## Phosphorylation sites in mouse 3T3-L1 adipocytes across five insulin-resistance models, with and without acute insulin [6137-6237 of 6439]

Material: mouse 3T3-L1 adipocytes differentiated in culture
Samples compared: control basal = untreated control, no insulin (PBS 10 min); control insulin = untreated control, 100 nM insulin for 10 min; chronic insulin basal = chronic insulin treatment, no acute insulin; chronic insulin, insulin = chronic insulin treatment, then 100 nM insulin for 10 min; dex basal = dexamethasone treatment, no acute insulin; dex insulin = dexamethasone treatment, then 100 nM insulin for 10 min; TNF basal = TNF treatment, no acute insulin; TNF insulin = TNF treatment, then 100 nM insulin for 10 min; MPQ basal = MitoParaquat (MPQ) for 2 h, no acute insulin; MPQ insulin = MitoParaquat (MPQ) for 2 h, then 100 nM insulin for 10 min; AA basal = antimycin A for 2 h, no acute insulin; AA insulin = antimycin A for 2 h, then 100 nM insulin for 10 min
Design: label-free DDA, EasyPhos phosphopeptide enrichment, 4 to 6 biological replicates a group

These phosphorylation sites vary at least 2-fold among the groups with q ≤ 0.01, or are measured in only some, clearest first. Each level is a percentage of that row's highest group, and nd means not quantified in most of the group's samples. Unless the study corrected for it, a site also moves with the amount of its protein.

gene,site,protein_id,protein_name,control basal,control insulin,chronic insulin basal,"chronic insulin, insulin",dex basal,dex insulin,TNF basal,TNF insulin,MPQ basal,MPQ insulin,AA basal,AA insulin
Rab9a,S179,Q9R0M6,Ras-related protein Rab-9A,nd,41,nd,nd,30,40,nd,82,78,100,nd,91
C2cd2l,T629,Q80X80,Phospholipid transfer protein C2CD2L,nd,nd,nd,nd,nd,nd,45,31,100,nd,56,31
Itgb1bp1,S13,O35671,Integrin beta-1-binding protein 1,nd,100,nd,nd,nd,65,nd,26,nd,45,nd,49
Acly,S459,Q91V92,ATP-citrate synthase,nd,nd,nd,nd,nd,nd,nd,23,nd,100,nd,76
Sipa1l2,S1403,Q80TE4,Signal-induced proliferation-associated 1-like protein 2,nd,53,nd,66,63,30,100,nd,100,38,nd,85
Acaca,S52,Q5SWU9,Acetyl-CoA carboxylase 1,48,88,61,nd,36,nd,nd,31,100,21,nd,69
Copb2,S859,O55029,Coatomer subunit beta',71,nd,42,32,54,46,100,69,nd,53,99,61
Hivep2,S799,Q3UHF7,Transcription factor HIVEP2,100,49,94,85,nd,nd,55,89,47,70,71,24
Sash1,S1016,P59808,SAM and SH3 domain-containing protein 1,20,nd,27,100,nd,24,nd,nd,19,25,nd,19
Mef2d,S106,Q63943,Myocyte-specific enhancer factor 2D,nd,nd,100,75,nd,nd,nd,nd,nd,47,nd,nd
Trmt10c,S69,Q3UFY8,tRNA methyltransferase 10 homolog C,nd,nd,nd,nd,85,100,nd,66,nd,nd,nd,nd
Osbpl5,S749,Q9ER64,Oxysterol-binding protein-related protein 5,100,48,50,47,43,27,57,31,69,nd,56,43
Osbp,T375,Q3B7Z2,Oxysterol-binding protein 1,60,24,19,19,59,71,68,49,nd,34,100,28
Nab1,S401 and/or S405,Q61122,NGFI-A-binding protein 1,50,50,100,68,41,45,84,76,nd,nd,53,nd
Limk1,T305,P53668,LIM domain kinase 1,nd,21,nd,100,nd,69,30,35,nd,39,47,22
Aak1,S621,Q3UHJ0,AP2-associated protein kinase 1,55,nd,31,nd,100,nd,70,84,34,35,81,83
Kmt2d,S2266,Q6PDK2,Histone-lysine N-methyltransferase 2D,66,nd,30,56,100,nd,nd,nd,61,nd,64,nd
Pard6a,S278,Q9Z101,Partitioning defective 6 homolog alpha,29,29,nd,38,nd,nd,31,20,100,54,49,35
Znf106,S657,O88466,Zinc finger protein 106,66,64,27,nd,100,25,nd,36,nd,58,65,47
Hnrnpu,T262,Q8VEK3,Heterogeneous nuclear ribonucleoprotein U,25,100,nd,40,96,nd,89,84,nd,nd,nd,51
Zzef1,S1509,Q5SSH7,Zinc finger ZZ-type and EF-hand domain-containing protein 1,51,nd,29,100,nd,nd,32,nd,82,nd,85,36
Pxn,S119,Q8VI36,Paxillin,44,33,45,nd,76,nd,46,29,29,100,nd,53
Pitpnm1,S664,O35954,Membrane-associated phosphatidylinositol transfer protein 1,35,58,nd,nd,100,41,nd,28,37,37,33,63
Ablim1,S499,Q8K4G5,Actin-binding LIM protein 1,58,82,100,67,nd,nd,50,nd,51,nd,81,90
Lrrc41,S276,Q8K1C9,Leucine-rich repeat-containing protein 41,nd,100,nd,nd,nd,nd,nd,nd,nd,70,nd,nd
Sh3pxd2b,S500,A2AAY5,SH3 and PX domain-containing protein 2B,100,72,25,66,65,44,nd,nd,92,63,62,69
Map1a,S2162,Q9QYR6,Microtubule-associated protein 1A,24,77,44,42,nd,92,nd,60,nd,100,30,79
Lipe,S597,P54310,Hormone-sensitive lipase,nd,34,nd,18,nd,36,25,31,100,25,33,20
Garre1,S941,Q8C5X1,Granule associated Rac and RHOG effector 1,24,28,100,83,79,nd,55,29,33,28,45,30
Kmt2c,S3518,Q8BRH4,Histone-lysine N-methyltransferase 2C,81,100,nd,nd,nd,60,nd,27,21,99,36,72
Pbrm1,T28,Q8BSQ9,Protein polybromo-1,36,81,100,29,nd,82,33,34,nd,58,97,53
Cmtr1,S30,Q9DBC3,Cap-specific mRNA (nucleoside-2'-O-)-methyltransferase 1,100,25,27,41,22,45,63,nd,nd,61,71,48
Grb10,S78,Q60760,Growth factor receptor-bound protein 10,100,nd,20,nd,45,nd,25,nd,43,nd,nd,nd
Dcp1a,T548,Q91YD3,mRNA-decapping enzyme 1A,100,51,nd,76,51,70,nd,nd,nd,62,36,50
Tmem209,Y142,Q8BRG8,Transmembrane protein 209,64,nd,100,25,38,57,30,nd,24,nd,28,nd
Anks1a,S461,P59672,Ankyrin repeat and SAM domain-containing protein 1A,nd,100,nd,nd,nd,85,nd,79,nd,95,nd,56
Nr3c1,T161,P06537,Glucocorticoid receptor,60,nd,100,28,37,38,nd,24,nd,40,33,35
Wwc2,S268,Q6NXJ0,Protein WWC2,56,100,nd,25,nd,39,nd,27,78,56,40,nd
Ncor2,S742,Q9WU42,Nuclear receptor corepressor 2,29,nd,100,nd,nd,46,91,43,nd,52,49,nd
Nup153,T174,E9Q3G8,Nuclear pore complex protein Nup153,nd,nd,100,77,nd,nd,34,89,nd,nd,nd,nd
Scaf11,S402,E9PZM7,SR-related CTD-associated factor 11,nd,nd,76,nd,97,51,100,58,33,nd,45,34
Arfgap3,T459,Q9D8S3,ADP-ribosylation factor GTPase-activating protein 3,30,53,nd,nd,nd,53,nd,80,38,100,nd,nd
Pex1,S1210,Q5BL07,Peroxisomal ATPase PEX1,nd,100,nd,40,nd,nd,nd,nd,nd,58,nd,73
Pds5b,T1365,Q4VA53,Sister chromatid cohesion protein PDS5 homolog B,28,93,42,19,83,41,100,nd,43,65,24,75
Chd4,T1535,Q6PDQ2,Chromodomain-helicase-DNA-binding protein 4,45,60,64,nd,nd,60,nd,nd,nd,nd,22,100
Dab2,T676,P98078,Disabled homolog 2,nd,92,61,56,100,76,nd,nd,nd,26,26,92
Crtc2,S476,Q3U182,CREB-regulated transcription coactivator 2,61,nd,28,nd,52,nd,24,100,35,nd,34,52
Pbx2,S395,O35984,Pre-B-cell leukemia transcription factor 2,nd,85,nd,nd,nd,100,nd,39,nd,nd,nd,55
Pbrm1,S25,Q8BSQ9,Protein polybromo-1,31,61,92,nd,nd,32,25,nd,nd,nd,100,46
MGI:2140680,S172,Q80WR5,UPF0688 protein C1orf174 homolog,73,29,nd,54,nd,89,nd,60,59,27,100,99
Fosl2,S25,P47930,Fos-related antigen 2,81,41,nd,nd,100,nd,nd,nd,44,54,33,58
Nectin2,Y397,P32507,Nectin-2,82,38,64,59,95,nd,nd,94,100,nd,96,nd
Etv6,S319,P97360,Transcription factor ETV6,nd,35,55,77,nd,46,100,84,nd,65,nd,43
Crtc1,T169,Q68ED7,CREB-regulated transcription coactivator 1,nd,nd,77,nd,90,62,59,34,89,77,100,nd
Pds5b,S1360,Q4VA53,Sister chromatid cohesion protein PDS5 homolog B,nd,nd,nd,nd,52,38,100,21,48,nd,70,46
Tjp1,S1576,P39447,Tight junction protein 1,48,35,99,83,100,71,46,nd,61,42,40,nd
Edc4,S892,Q3UJB9,Enhancer of mRNA-decapping protein 4,100,43,nd,30,42,85,23,nd,48,nd,32,nd
Macf1,T7247,Q9QXZ0,"Microtubule-actin cross-linking factor 1, isoforms 1/2/3/4",48,69,nd,nd,nd,nd,nd,nd,71,42,100,36
Tacc2,S519,Q9JJG0,Transforming acidic coiled-coil-containing protein 2,67,nd,44,nd,71,nd,67,nd,25,nd,100,nd
Frs2,T137,Q8C180,Fibroblast growth factor receptor substrate 2,nd,100,nd,82,nd,55,26,43,nd,78,nd,55
Phldb2,T345,Q8K1N2,Pleckstrin homology-like domain family B member 2,nd,nd,54,28,50,52,nd,39,68,81,100,42
Acaca,S47 and/or S49,Q5SWU9,Acetyl-CoA carboxylase 1,100,85,nd,nd,nd,nd,55,45,84,60,74,87
Ddx20,Y674,Q9JJY4,Probable ATP-dependent RNA helicase DDX20,28,nd,78,nd,92,28,100,nd,61,37,52,nd
Usp32,S1372,F8VPZ3,Ubiquitin carboxyl-terminal hydrolase 32,38,90,28,68,nd,33,nd,75,39,100,nd,nd
Herc1,T1429,E9PZP8,HECT-type E3 ubiquitin transferase,93,64,67,74,nd,84,44,53,nd,100,45,80
Foxk2,S415,Q3UCQ1,Forkhead box protein K2,76,nd,100,nd,52,nd,46,nd,99,nd,57,nd
Foxc1,T255,Q61572,Forkhead box protein C1,100,48,nd,27,nd,nd,36,82,48,44,31,57
Irf2bpl,S601,Q8K3X4,Probable E3 ubiquitin-protein ligase IRF2BPL,nd,nd,58,40,nd,nd,35,82,100,30,56,83
Zyx,Y308,Q62523,Zyxin,55,55,60,nd,39,100,nd,nd,48,20,24,nd
Nrbf2,S105,Q8VCQ3,Nuclear receptor-binding factor 2,50,nd,62,nd,nd,nd,nd,84,nd,nd,59,100
Col6a2,S238,Q02788,Collagen alpha-2(VI) chain,79,49,nd,nd,30,42,33,85,100,nd,36,nd
Jcad,S754,Q5DTX6,Junctional cadherin 5-associated protein,nd,nd,nd,nd,nd,47,92,56,nd,43,nd,100
Map2k1,S298,P31938,Dual specificity mitogen-activated protein kinase kinase 1,nd,96,nd,nd,nd,100,nd,77,nd,60,nd,53
Irs2,S675,P81122,Insulin receptor substrate 2,nd,85,nd,nd,nd,100,nd,nd,nd,81,nd,nd
Dnaja4,S79,Q9JMC3,DnaJ homolog subfamily A member 4,52,75,43,92,60,90,81,62,nd,100,nd,nd
Cbx5,S92,Q61686,Chromobox protein homolog 5,56,nd,nd,nd,100,nd,nd,nd,nd,nd,nd,nd
Akt2,Y438,Q60823,RAC-beta serine/threonine-protein kinase,39,nd,nd,56,100,nd,nd,nd,63,nd,31,nd
Mier1,S121,Q5UAK0,Mesoderm induction early response protein 1,59,nd,73,nd,91,100,75,nd,72,nd,70,89
Mlf2,S242,Q99KX1,Myeloid leukemia factor 2,nd,56,56,29,74,49,26,52,61,nd,99,100
Synm,S1077,Q70IV5,Synemin,47,71,41,62,nd,nd,26,nd,56,63,39,100
Pde3b,Y546,Q61409,"cGMP-inhibited 3',5'-cyclic phosphodiesterase 3B",83,nd,53,50,59,nd,35,48,100,nd,47,nd
Ppp1r13l,S73,Q5I1X5,RelA-associated inhibitor,nd,nd,31,100,nd,56,29,52,nd,86,36,38
Cdk13,T1225,Q69ZA1,Cyclin-dependent kinase 13,100,96,nd,nd,52,nd,65,nd,55,40,33,nd
Eps15l1,T251,Q60902,Epidermal growth factor receptor substrate 15-like 1,nd,36,26,61,nd,nd,65,77,nd,43,nd,100
Osbpl11,S177,Q8CI95,Oxysterol-binding protein-related protein 11,nd,nd,nd,nd,nd,38,nd,100,nd,nd,63,49
Gab1,S432,Q9QYY0,GRB2-associated-binding protein 1,24,nd,68,85,50,nd,78,nd,60,nd,nd,100
Zbp1,T387,Q9QY24,Z-DNA-binding protein 1,53,53,80,100,nd,nd,nd,nd,50,77,68,40
Eif4g3,S284,Q80XI3,Eukaryotic translation initiation factor 4 gamma 3,nd,56,nd,nd,38,100,nd,75,68,65,39,76
Vamp3,T13,P63024,Vesicle-associated membrane protein 3,nd,23,40,61,44,30,100,nd,50,nd,nd,26
Ppfibp1,S40,Q8C8U0,Liprin-beta-1,nd,66,nd,nd,nd,100,26,70,nd,67,nd,45
Crtc2,T475,Q3U182,CREB-regulated transcription coactivator 2,75,nd,36,nd,63,nd,29,100,41,nd,40,52
Apba1,S87,B2RUJ5,Amyloid-beta A4 precursor protein-binding family A member 1,63,nd,nd,nd,nd,nd,100,nd,67,nd,49,nd
Ncoa1,S704,P70365,Nuclear receptor coactivator 1,nd,54,68,64,100,nd,50,nd,60,57,54,51
Cabin1,S2015,G3X8Q1,Calcineurin-binding protein cabin-1,68,56,100,39,66,nd,nd,76,62,nd,49,29
Fmnl2,S183,A2APV2,Formin-like protein 2,100,67,76,61,36,nd,97,59,91,69,42,48
Setd1b,S1676,Q8CFT2,Histone-lysine N-methyltransferase SETD1B,71,90,56,58,57,nd,72,87,100,nd,39,nd
Tmem131,S1548,O70472,Transmembrane protein 131,nd,35,nd,100,nd,nd,36,nd,nd,nd,nd,nd
Chd4,T1533,Q6PDQ2,Chromodomain-helicase-DNA-binding protein 4,73,100,nd,45,nd,nd,46,62,76,77,47,81
Ppp1r11,T106,Q8K1L5,E3 ubiquitin-protein ligase PPP1R11,nd,48,nd,41,32,68,56,100,41,91,nd,68
Prkab1,Y187,Q9R078,5'-AMP-activated protein kinase subunit beta-1,47,nd,nd,nd,100,nd,nd,nd,nd,nd,nd,37
Glod4,S135,Q9CPV4,Glyoxalase domain-containing protein 4,nd,nd,nd,91,nd,38,73,68,nd,100,nd,nd